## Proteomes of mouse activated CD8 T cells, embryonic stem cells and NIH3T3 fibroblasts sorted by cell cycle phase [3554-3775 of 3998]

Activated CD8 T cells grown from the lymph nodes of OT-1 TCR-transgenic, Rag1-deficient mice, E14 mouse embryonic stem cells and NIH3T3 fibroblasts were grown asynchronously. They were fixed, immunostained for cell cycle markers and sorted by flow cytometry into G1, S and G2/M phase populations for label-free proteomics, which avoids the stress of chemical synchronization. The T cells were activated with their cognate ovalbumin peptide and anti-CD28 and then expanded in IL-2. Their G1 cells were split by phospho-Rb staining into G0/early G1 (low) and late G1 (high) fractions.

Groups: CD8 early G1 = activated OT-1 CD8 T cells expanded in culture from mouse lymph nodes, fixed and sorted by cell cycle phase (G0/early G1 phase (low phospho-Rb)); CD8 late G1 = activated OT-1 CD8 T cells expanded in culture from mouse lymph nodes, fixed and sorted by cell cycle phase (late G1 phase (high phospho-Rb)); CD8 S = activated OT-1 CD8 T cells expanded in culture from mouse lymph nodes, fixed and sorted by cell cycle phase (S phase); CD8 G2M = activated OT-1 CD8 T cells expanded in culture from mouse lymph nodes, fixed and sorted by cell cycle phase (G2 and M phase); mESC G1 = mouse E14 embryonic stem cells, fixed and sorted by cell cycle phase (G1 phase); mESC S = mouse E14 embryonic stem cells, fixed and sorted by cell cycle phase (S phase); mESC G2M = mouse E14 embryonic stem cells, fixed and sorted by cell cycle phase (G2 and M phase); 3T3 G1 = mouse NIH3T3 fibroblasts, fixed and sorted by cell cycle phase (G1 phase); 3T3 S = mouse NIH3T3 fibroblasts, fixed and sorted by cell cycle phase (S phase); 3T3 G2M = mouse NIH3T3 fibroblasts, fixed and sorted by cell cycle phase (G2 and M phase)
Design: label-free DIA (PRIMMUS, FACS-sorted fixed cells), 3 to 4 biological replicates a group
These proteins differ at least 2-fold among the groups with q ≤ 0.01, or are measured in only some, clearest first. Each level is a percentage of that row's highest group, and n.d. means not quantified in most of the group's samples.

| gene name | CD8 early G1 | CD8 late G1 | CD8 S | CD8 G2M | mESC G1 | mESC S | mESC G2M | 3T3 G1 | 3T3 S | 3T3 G2M |
| --- | --- | --- | --- | --- | --- | --- | --- | --- | --- | --- |
| Poldip2 | 43 | 41 | 43 | 44 | 85 | 86 | 90 | 92 | 100 | 84 |
| Mllt10 | 42 | 42 | 49 | 47 | 90 | 100 | 97 | 66 | 77 | 71 |
| Cntln | 99 | 100 | 81 | 90 | n.d. | 42 | 47 | 67 | 52 | 80 |
| Oxsm | 100 | 75 | 80 | 78 | n.d. | n.d. | 43 | n.d. | n.d. | 58 |
| Mcm9 | 42 | 46 | 50 | 52 | 100 | 83 | 91 | n.d. | n.d. | n.d. |
| Thap4 | 43 | 60 | 68 | 69 | 89 | 91 | 100 | 61 | 69 | 62 |
| Gsk3a | 95 | 100 | 97 | 96 | 66 | 66 | 57 | 45 | 48 | 52 |
| Gid4 | 59 | 73 | 65 | 74 | 53 | 46 | 52 | 100 | 88 | 99 |
| Apoo | 92 | 91 | 96 | 85 | 100 | 85 | 86 | 62 | 46 | 53 |
| Tefm | 52 | 50 | 45 | 48 | 89 | 85 | 100 | 67 | 58 | 71 |
| Cks1b | 37 | 52 | 55 | 55 | 59 | 62 | 67 | 99 | 100 | 100 |
| Gvin1 | 100 | 76 | 74 | 75 | n.d. | n.d. | n.d. | n.d. | n.d. | n.d. |
| Cab39l | 49 | 57 | 53 | 47 | n.d. | n.d. | 65 | 99 | 100 | 92 |
| Mier3 | 45 | 77 | 66 | 64 | 100 | 85 | 86 | n.d. | 40 | n.d. |
| Usp33 | n.d. | 36 | 52 | 40 | 100 | 90 | 88 | n.d. | 82 | 56 |
| Slc25a28 | 36 | 71 | 89 | 87 | 65 | 95 | 100 | n.d. | 56 | 78 |
| Tmem39a | n.d. | n.d. | n.d. | n.d. | 41 | 98 | 100 | n.d. | n.d. | n.d. |
| Ebp | 100 | 84 | 84 | 84 | 40 | 53 | 42 | 70 | 62 | 63 |
| Hist1h2af | 75 | 100 | 72 | 80 | 58 | 47 | 39 | 37 | 56 | 39 |
| Ccdc85c | 40 | 53 | 42 | 52 | 84 | 100 | 81 | 61 | 60 | 49 |
| Nfatc3 | 96 | 100 | 93 | 98 | 54 | 46 | 42 | 57 | 44 | 54 |
| Pot1 | 76 | 78 | 88 | 80 | 94 | 92 | 100 | 42 | 40 | 50 |
| Poc5 | 41 | 45 | 46 | 56 | 76 | 100 | 92 | 54 | 43 | 54 |
| Supt4h1a/Supt4h1b | 78 | 83 | 88 | 93 | 43 | 100 | 66 | 62 | 58 | 65 |
| Trim65 | 98 | 99 | 100 | 95 | n.d. | n.d. | n.d. | 35 | 54 | 38 |
| Znf652 | 100 | 94 | 82 | 68 | 43 | 49 | 62 | n.d. | n.d. | n.d. |
| Tyw5 | 52 | 48 | 52 | 49 | 60 | 100 | 73 | 37 | 53 | 54 |
| Prmt7 | 96 | 100 | 96 | 96 | 91 | 84 | 86 | 45 | 46 | 45 |
| Psmd9 | 100 | 93 | 93 | 95 | 60 | 52 | 48 | 75 | 75 | 84 |
| Neo1 | n.d. | n.d. | n.d. | n.d. | 35 | 60 | n.d. | 95 | 100 | 90 |
| Hps1 | 100 | 80 | 92 | 96 | n.d. | 37 | 39 | n.d. | n.d. | n.d. |
| Nedd8 | 59 | 68 | 50 | 49 | 46 | 46 | 40 | 67 | 100 | 80 |
| Ddx56 | 66 | 69 | 68 | 68 | 100 | 90 | 90 | 43 | 42 | 43 |
| Noct | n.d. | n.d. | n.d. | n.d. | 100 | 86 | 87 | 33 | 53 | 50 |
| Rfxap | 100 | 93 | 83 | 96 | n.d. | 35 | 39 | 53 | 56 | 49 |
| Ints3 | 79 | 73 | 76 | 77 | 95 | 94 | 100 | 57 | 49 | 57 |
| Uck1 | 76 | 90 | 96 | 100 | 67 | 83 | 74 | 59 | 70 | 42 |
| Nceh1 | 91 | 94 | 87 | 86 | 51 | 49 | 56 | 100 | 94 | 98 |
| Camsap2 | 77 | 58 | 73 | 78 | 45 | 54 | 63 | 95 | 100 | 100 |
| Tfap2c | n.d. | n.d. | n.d. | n.d. | 78 | 100 | 71 | 35 | 39 | n.d. |
| Nid1 | n.d. | n.d. | n.d. | n.d. | 36 | 37 | 36 | 84 | 100 | 84 |
| Gprc5a | n.d. | n.d. | n.d. | n.d. | 57 | 50 | 48 | 76 | 100 | 88 |
| Fundc1 | 55 | 44 | 50 | 46 | n.d. | n.d. | 78 | 100 | n.d. | 88 |
| Pggt1b | 82 | 83 | 80 | 67 | 51 | 57 | 38 | 100 | 96 | 100 |
| Ephb4 | n.d. | n.d. | n.d. | n.d. | 44 | 60 | 67 | 87 | 100 | 88 |
| Depdc5 | 68 | 65 | 66 | 62 | 40 | 60 | 73 | 88 | 96 | 100 |
| Pgghg | 97 | 87 | 92 | 100 | 83 | n.d. | 45 | 76 | 79 | 61 |
| Cd99 | 63 | 69 | 63 | 48 | n.d. | n.d. | n.d. | 100 | 91 | 68 |
| Samd1 | 46 | 63 | 66 | 65 | 100 | 79 | 73 | 55 | 69 | 57 |
| Smim20 | 54 | 59 | 61 | 59 | 96 | 100 | 94 | n.d. | n.d. | n.d. |
| Brk1 | 100 | 94 | 94 | 92 | 48 | 52 | 56 | 86 | 91 | 75 |
| Dctd | n.d. | n.d. | n.d. | n.d. | 95 | 100 | 96 | 78 | 58 | 63 |
| Tmf1 | 100 | 95 | 100 | 99 | 70 | 47 | 45 | 78 | 85 | 78 |
| Becn1 | 100 | 96 | 92 | 90 | 41 | 53 | 47 | 77 | 67 | 72 |
| Lin9 | 93 | 98 | 100 | 96 | n.d. | 47 | 68 | 52 | 57 | 67 |
| Fam117b | 42 | 43 | 39 | 54 | 80 | 100 | 93 | 51 | 89 | 63 |
| Fam193a | 38 | 40 | 45 | 52 | 78 | 69 | 71 | 98 | 100 | 86 |
| Mrps25 | 44 | 41 | 39 | 48 | 100 | 67 | 55 | 60 | 74 | 63 |
| Helz | 72 | 67 | 67 | 69 | 100 | 93 | 89 | 48 | 57 | 47 |
| Sec11a | 100 | 88 | 85 | 83 | 40 | 41 | 55 | 53 | 47 | 50 |
| Ap5m1 | 99 | 91 | 91 | 90 | n.d. | 37 | 67 | 100 | 37 | 76 |
| Rogdi | 82 | 92 | 100 | 100 | 75 | 64 | 68 | 43 | n.d. | 44 |
| Sprtn | 66 | 100 | 64 | 40 | n.d. | n.d. | n.d. | n.d. | n.d. | n.d. |
| Atf7ip | 60 | 58 | 62 | 63 | 100 | 97 | 92 | 48 | 53 | 53 |
| Pigu | 91 | 95 | 100 | 94 | 54 | 56 | 45 | 77 | 75 | 76 |
| Mrpl51 | 82 | 92 | 80 | 91 | 72 | 100 | 84 | 58 | 75 | 46 |
| Dhx58 | 82 | 69 | 67 | 71 | 49 | n.d. | 100 | 49 | 50 | 62 |
| Hmgn2 | 87 | 89 | 100 | 79 | 42 | 45 | 39 | 68 | 57 | 39 |
| Rbm44 | n.d. | n.d. | n.d. | n.d. | 38 | 50 | 100 | n.d. | n.d. | n.d. |
| Ccdc127 | 49 | 54 | 49 | 58 | 78 | 66 | 54 | 84 | 79 | 100 |
| Hltf | 71 | 59 | 52 | 59 | 100 | 81 | 82 | 36 | 62 | 37 |
| Znf524 | 94 | 93 | 99 | 100 | n.d. | n.d. | 37 | 72 | 85 | 86 |
| Dennd5a | 88 | 73 | 100 | 80 | n.d. | n.d. | n.d. | n.d. | n.d. | 42 |
| Stx16 | 58 | 55 | 57 | 56 | 38 | 42 | 62 | 87 | 100 | 94 |
| Rad17 | 64 | 58 | 65 | 66 | 100 | 80 | 99 | 42 | 47 | 51 |
| Abcd4 | n.d. | n.d. | n.d. | n.d. | n.d. | 38 | 53 | 79 | 92 | 100 |
| Themis | 100 | 85 | 78 | 80 | n.d. | n.d. | n.d. | n.d. | n.d. | n.d. |
| Dmwd | n.d. | n.d. | n.d. | n.d. | 85 | 85 | 100 | 41 | 53 | 43 |
| Numb | 100 | 85 | 83 | 85 | 45 | 55 | 45 | 80 | 76 | 65 |
| Chtf8 | 84 | 81 | 98 | 100 | n.d. | 50 | 41 | 83 | 92 | 99 |
| Taf1d | 43 | 44 | 49 | n.d. | 84 | 99 | 100 | n.d. | n.d. | n.d. |
| Tfcp2 | 54 | 43 | 56 | 45 | n.d. | n.d. | n.d. | 100 | 76 | 91 |
| Slc30a9 | n.d. | 52 | n.d. | 49 | n.d. | n.d. | n.d. | 100 | 90 | 98 |
| Pars2 | 49 | 47 | 52 | 47 | 63 | 96 | 100 | 55 | 50 | 64 |
| Hmbox1 | 48 | 59 | 58 | 55 | 46 | 41 | 37 | 74 | 100 | 82 |
| Comtd1 | 95 | 100 | 98 | 98 | 50 | 53 | 45 | 54 | 39 | 50 |
| Dus1l | 59 | 72 | 78 | 77 | 96 | 94 | 100 | 49 | 48 | 46 |
| Utp20 | 68 | 64 | 64 | 63 | 95 | 91 | 100 | 47 | 49 | 51 |
| Rdx | 43 | 46 | 46 | 46 | 53 | 54 | 59 | 91 | 100 | 83 |
| Gmeb1 | 95 | 90 | 100 | 100 | 92 | 87 | 86 | 50 | 59 | 52 |
| Akr1e2 | 57 | 51 | 52 | 49 | 81 | 98 | 100 | 53 | 59 | 62 |
| Kdm6a | 96 | 97 | 100 | 100 | 99 | 86 | 81 | 67 | 48 | 61 |
| Nr2c2 | 100 | 94 | 91 | 96 | 46 | 52 | n.d. | 85 | 70 | 83 |
| Orai1 | 100 | 93 | 37 | 48 | n.d. | n.d. | n.d. | n.d. | n.d. | n.d. |
| Pdp2 | 94 | 99 | 92 | 100 | 59 | 47 | 59 | 68 | 53 | 64 |
| Pex10 | 53 | 50 | 52 | 50 | 100 | 79 | 62 | 56 | n.d. | n.d. |
| Nagpa | 77 | 92 | 97 | 100 | 49 | 60 | 67 | 56 | 66 | 61 |
| Zmynd15 | 64 | 66 | 64 | 73 | 83 | 85 | 100 | n.d. | n.d. | 42 |
| Aspm | 49 | 41 | 63 | 100 | 72 | 51 | 88 | n.d. | n.d. | 62 |
| Recql | 88 | 100 | 96 | 96 | 49 | 48 | 62 | 72 | 68 | 80 |
| Psen1 | 100 | 88 | 87 | 86 | 53 | 56 | 47 | 84 | 91 | 74 |
| Ptpre | 52 | 51 | 48 | 43 | n.d. | n.d. | n.d. | 86 | 74 | 100 |
| Rabl3 | 74 | 71 | 58 | 57 | 46 | 74 | 53 | 96 | 100 | 97 |
| Hddc2 | 41 | 40 | 45 | 46 | 72 | 91 | 80 | 100 | 98 | 81 |
| Mettl2 | 55 | 56 | 53 | 49 | 88 | 100 | 100 | 64 | 62 | 62 |
| Elavl2 | n.d. | n.d. | n.d. | n.d. | 98 | 100 | 91 | 74 | 78 | 55 |
| Elob | 52 | 46 | 44 | 43 | 68 | 63 | 69 | 91 | 100 | 88 |
| Rfwd3 | n.d. | 99 | 85 | 74 | 87 | 100 | 93 | n.d. | n.d. | 39 |
| Gins2 | 61 | 78 | 83 | 75 | 91 | 100 | 83 | 46 | 52 | 52 |
| Tsc22d1 | n.d. | n.d. | n.d. | n.d. | 66 | 56 | 47 | 86 | 100 | 88 |
| Kctd9 | 40 | 44 | 42 | 46 | n.d. | 94 | n.d. | 100 | 82 | 87 |
| Col5a2 | n.d. | n.d. | n.d. | n.d. | 43 | 54 | 36 | 97 | 100 | 88 |
| Gpsm2 | 45 | 50 | 50 | 63 | n.d. | n.d. | n.d. | 80 | 85 | 100 |
| Fbxw11 | 51 | 49 | 51 | 51 | 100 | 100 | 92 | 57 | 47 | 54 |
| Nol4l | n.d. | n.d. | n.d. | n.d. | 99 | 100 | 86 | 50 | 47 | n.d. |
| Ubap2 | 49 | 61 | 67 | 69 | 100 | 82 | 94 | 42 | 54 | 48 |
| Eapp | 49 | 53 | 61 | 65 | 97 | 98 | 100 | 82 | 77 | 85 |
| Etf1 | 66 | 66 | 64 | 60 | 100 | 100 | 91 | 55 | 50 | 51 |
| Mrps11 | 49 | 54 | 56 | 57 | 97 | 79 | 76 | 97 | 100 | 92 |
| Hyls1 | 50 | 53 | 79 | 100 | n.d. | n.d. | n.d. | n.d. | n.d. | n.d. |
| Zfpm1 | 41 | 45 | 46 | 46 | 100 | 76 | 77 | 68 | 65 | 78 |
| Mtm1 | 66 | 53 | 47 | 43 | 100 | 65 | 85 | n.d. | n.d. | n.d. |
| Trappc9 | 100 | 93 | 95 | 96 | n.d. | 70 | 45 | 94 | 77 | 83 |
| Arhgef39 | 40 | 41 | 68 | 100 | n.d. | n.d. | 67 | n.d. | n.d. | n.d. |
| E2f3 | 67 | 100 | 51 | n.d. | n.d. | 43 | 47 | 61 | 63 | 39 |
| Wrn | 58 | 60 | 58 | 63 | 45 | 57 | 53 | 96 | 75 | 100 |
| Poll | 100 | n.d. | n.d. | 65 | n.d. | n.d. | 41 | n.d. | n.d. | n.d. |
| Ptrhd1 | n.d. | n.d. | n.d. | n.d. | 91 | 100 | 66 | 48 | 24 | 25 |
| B1ARW8 | 45 | 40 | 50 | 46 | 74 | 83 | 74 | 100 | 82 | n.d. |
| Trappc10 | 100 | 94 | 89 | 94 | n.d. | 63 | 46 | 91 | 81 | 70 |
| Rbm39 | 96 | 97 | 97 | 100 | 83 | 91 | 95 | 54 | 49 | 55 |
| Alg3 | 84 | 80 | 86 | 100 | 47 | 48 | 48 | 54 | 47 | 57 |
| Marf1 | 52 | 47 | 52 | 54 | 100 | 75 | 97 | 67 | 56 | 57 |
| Thoc6 | 97 | 91 | 90 | 90 | 100 | 99 | 99 | 53 | 44 | 50 |
| Kcnab2 | 100 | 80 | 73 | 68 | n.d. | n.d. | n.d. | n.d. | n.d. | n.d. |
| Gtpbp3 | 62 | 58 | 52 | 49 | n.d. | 100 | 87 | 69 | 72 | 70 |
| Qrsl1 | 57 | 51 | 50 | 57 | 73 | 95 | 100 | 88 | 88 | 94 |
| Ing2 | 51 | 52 | 55 | 55 | 90 | 100 | 93 | 56 | 46 | 57 |
| Ythdf1 | 48 | 51 | 51 | 55 | 87 | 93 | 100 | 71 | 80 | 69 |
| QNG1 | 98 | 100 | 95 | 90 | 67 | 57 | 65 | n.d. | n.d. | n.d. |
| Eif2b1 | 83 | 84 | 84 | 86 | 100 | 90 | 81 | 54 | 50 | 50 |
| Lrif1 | 40 | 46 | 52 | 51 | n.d. | n.d. | 67 | n.d. | n.d. | 100 |
| Rplp1 | 82 | 100 | 93 | 87 | 53 | 65 | 73 | 42 | 57 | 54 |
| Ticrr | 57 | 71 | 44 | 51 | 98 | 90 | 100 | 67 | 45 | 62 |
| Bloc1s2 | 50 | 49 | 59 | 52 | 97 | 81 | 56 | 82 | 100 | 90 |
| Clip2 | n.d. | n.d. | n.d. | 73 | n.d. | n.d. | n.d. | 100 | 97 | 95 |
| Bnip3l | 94 | 59 | 48 | 50 | 96 | 93 | 100 | 69 | 100 | 49 |
| Rps27a | 62 | 54 | 46 | 46 | 87 | 83 | 94 | 87 | 100 | 83 |
| Tspyl1 | 98 | 100 | 96 | 96 | 49 | 61 | 54 | 84 | 70 | 88 |
| Lifr | n.d. | n.d. | n.d. | n.d. | 78 | 100 | 84 | 44 | 39 | 39 |
| Nopchap1 | 43 | 58 | 48 | 48 | 95 | 100 | 66 | 61 | 76 | 61 |
| Utp6 | 75 | 76 | 75 | 76 | 92 | 95 | 100 | 48 | 50 | 52 |
| Cltb | 49 | 49 | 49 | 53 | 52 | 46 | 45 | 76 | 100 | 69 |
| Trpc5 | n.d. | n.d. | n.d. | n.d. | 100 | 82 | 87 | 87 | 49 | 50 |
| Crat | n.d. | n.d. | n.d. | n.d. | n.d. | n.d. | 48 | 100 | 96 | 93 |
| Nprl3 | 61 | 72 | 71 | 68 | 42 | 48 | 56 | 91 | 91 | 100 |
| Apip | 50 | 58 | 53 | 46 | 57 | 80 | 86 | 94 | 98 | 100 |
| Nr2c1 | 67 | 69 | 69 | 63 | n.d. | 49 | 49 | 86 | 100 | 94 |
| Adgb | 100 | 88 | 78 | 85 | 61 | 56 | n.d. | 59 | 49 | 52 |
| Qpctl | 93 | 77 | 75 | 78 | 49 | 53 | 46 | 100 | 89 | 86 |
| Timm17b | 100 | 88 | 91 | 95 | 85 | 74 | 81 | 56 | 50 | 52 |
| Ncaph2 | 75 | 92 | 100 | 99 | 46 | 42 | 46 | 56 | 61 | 62 |
| Cpsf2 | 95 | 99 | 100 | 98 | 74 | 75 | 64 | 48 | 48 | 49 |
| Smarca1 | 69 | 91 | 100 | 98 | 52 | 59 | 43 | n.d. | 70 | 56 |
| Szt2 | 61 | 49 | 59 | 61 | 62 | 57 | 57 | 100 | 74 | 97 |
| Polr2e | 48 | 50 | 54 | 54 | 90 | 100 | 99 | 56 | 61 | 53 |
| Paox | 100 | 94 | 90 | 90 | 81 | 84 | 79 | 52 | 50 | 53 |
| Slc25a40 | 56 | 47 | 50 | 48 | 100 | 87 | 100 | 80 | 65 | 85 |
| Eola1 | 85 | 80 | 78 | 78 | 79 | 91 | 100 | 63 | 49 | 59 |
| Sgpp1 | 52 | 52 | 43 | 43 | n.d. | n.d. | n.d. | 99 | 100 | 87 |
| Ppp2r3c | 47 | 49 | 51 | 53 | n.d. | 56 | 48 | 100 | 57 | 77 |
| Ppm1d | 75 | 80 | 98 | 84 | 67 | 100 | 74 | 43 | 86 | 82 |
| Nin | 100 | 85 | 95 | 92 | n.d. | n.d. | n.d. | n.d. | n.d. | 48 |
| Lztr1 | 75 | 99 | 100 | 96 | 53 | 57 | 48 | 97 | 88 | 84 |
| Brwd3 | 88 | 100 | n.d. | n.d. | 78 | 46 | 63 | n.d. | n.d. | n.d. |
| Trmt44 | 78 | 65 | 67 | 69 | 85 | 100 | 76 | 45 | 47 | 48 |
| Slc7a5 | 100 | 99 | 89 | 95 | 60 | 56 | 64 | 48 | 49 | 55 |
| Dcun1d3 | 95 | 69 | 74 | 70 | 76 | 76 | 100 | 48 | 52 | 45 |
| Chid1 | 61 | 60 | 50 | 55 | 60 | 58 | 50 | 100 | 85 | 100 |
| Zftraf1 | 77 | 65 | 65 | 63 | n.d. | n.d. | 49 | 100 | 77 | 98 |
| Thbs1 | n.d. | n.d. | n.d. | n.d. | n.d. | n.d. | n.d. | 87 | 100 | 71 |
| Tipin | 51 | 75 | 76 | 72 | 100 | 87 | 83 | 45 | 62 | 52 |
| Rfx5 | 100 | 74 | 71 | 77 | n.d. | n.d. | 74 | 51 | 48 | 55 |
| Vamp3 | 91 | 91 | 93 | 91 | 54 | 65 | 45 | 83 | 100 | 85 |
| Tab3 | 48 | 53 | 52 | 51 | 61 | 100 | 93 | n.d. | n.d. | n.d. |
| Cxcr4 | 47 | 53 | 90 | 100 | n.d. | n.d. | n.d. | n.d. | n.d. | n.d. |
| Ralgapa1 | 70 | 58 | 56 | 53 | 98 | 100 | 46 | 87 | 88 | 81 |
| Lrsam1 | 65 | 50 | 46 | 50 | 100 | 85 | 75 | 96 | 91 | 85 |
| Ube3b | 62 | 58 | 45 | 49 | 55 | 65 | 81 | 100 | 100 | 99 |
| Nip7 | 97 | 100 | 91 | 92 | 46 | 56 | 75 | 46 | 53 | 49 |
| Cwc27 | 73 | 69 | 72 | 72 | 100 | 91 | 75 | 57 | 54 | 49 |
| Atf2 | 53 | 56 | 49 | 55 | 87 | 100 | 100 | 91 | 68 | 80 |
| Gan | 70 | 46 | 46 | 51 | 49 | n.d. | 78 | 100 | 88 | 100 |
| Mis12 | 78 | 95 | 100 | 93 | 50 | 57 | 58 | 59 | 68 | 67 |
| Clybl | 83 | 71 | 65 | 75 | 62 | 48 | 66 | 100 | 96 | 89 |
| Phospho2 | 100 | 91 | 91 | 86 | n.d. | n.d. | n.d. | 57 | 53 | 49 |
| Tyw1 | 45 | 46 | 48 | 48 | 100 | 100 | 98 | 55 | 54 | 55 |
| Cenpo | n.d. | 47 | n.d. | n.d. | 85 | 100 | 96 | 59 | 62 | 70 |
| Mtx1 | 52 | 50 | 52 | 51 | 100 | 93 | 94 | 73 | 67 | 70 |
| Stat6 | 100 | 87 | 86 | 88 | n.d. | n.d. | n.d. | 75 | 65 | 66 |
| Papss2 | n.d. | n.d. | n.d. | n.d. | 66 | n.d. | n.d. | 87 | 100 | 95 |
| Mvb12a | 94 | 94 | 89 | 88 | 47 | 68 | 67 | 91 | 100 | 83 |
| Zhx1 | 94 | 100 | 99 | 100 | 80 | 49 | 58 | 57 | 56 | 52 |
| Snx8 | n.d. | 86 | 100 | n.d. | 49 | 68 | 72 | 69 | 66 | 72 |
| Mlkl | 67 | 70 | 63 | 66 | n.d. | n.d. | n.d. | 98 | 99 | 100 |
| Il3ra | 100 | 63 | 49 | 65 | n.d. | n.d. | n.d. | n.d. | n.d. | n.d. |
| Parp10 | 100 | 96 | 92 | 95 | n.d. | n.d. | n.d. | 69 | 57 | 68 |
| Rps25 | 48 | 51 | 47 | 51 | 100 | 91 | 100 | 66 | 84 | 73 |
| Fanca | 72 | 86 | 95 | 94 | 96 | 96 | 100 | 48 | 52 | 72 |
| Nova2 | 78 | 86 | 92 | 100 | 58 | 58 | 49 | 71 | 68 | 68 |
| Pcmt1 | 59 | 60 | 54 | 63 | 51 | 56 | 50 | 96 | 100 | 92 |
| Rabif | 77 | 68 | 66 | 60 | 66 | 100 | 63 | n.d. | 45 | n.d. |
| Gng10 | 95 | 95 | 100 | 83 | n.d. | n.d. | n.d. | 70 | 63 | 63 |
| Piezo1 | 49 | 51 | 52 | 50 | 67 | 69 | 72 | 97 | 100 | 99 |
| Ftsj3 | 70 | 79 | 75 | 70 | 96 | 100 | 87 | 50 | 54 | 50 |
| Bcl2l13 | 63 | 62 | 60 | 58 | 68 | 61 | 49 | 100 | 86 | 88 |
| Cdc16 | 54 | 51 | 52 | 49 | 63 | 59 | 66 | 100 | 87 | 96 |
| Lgals9 | 80 | 79 | 78 | 81 | n.d. | n.d. | n.d. | 85 | 100 | 91 |
| Reep3 | 72 | 64 | n.d. | n.d. | 57 | 50 | 54 | 100 | 99 | 79 |
| Eny2 | 58 | 52 | 50 | 50 | 64 | 60 | 67 | 95 | 100 | 92 |
| Psmg2 | 66 | 68 | 68 | 68 | 84 | 87 | 100 | 60 | 49 | 58 |
| Prx | n.d. | n.d. | n.d. | n.d. | 90 | 100 | 85 | n.d. | n.d. | 39 |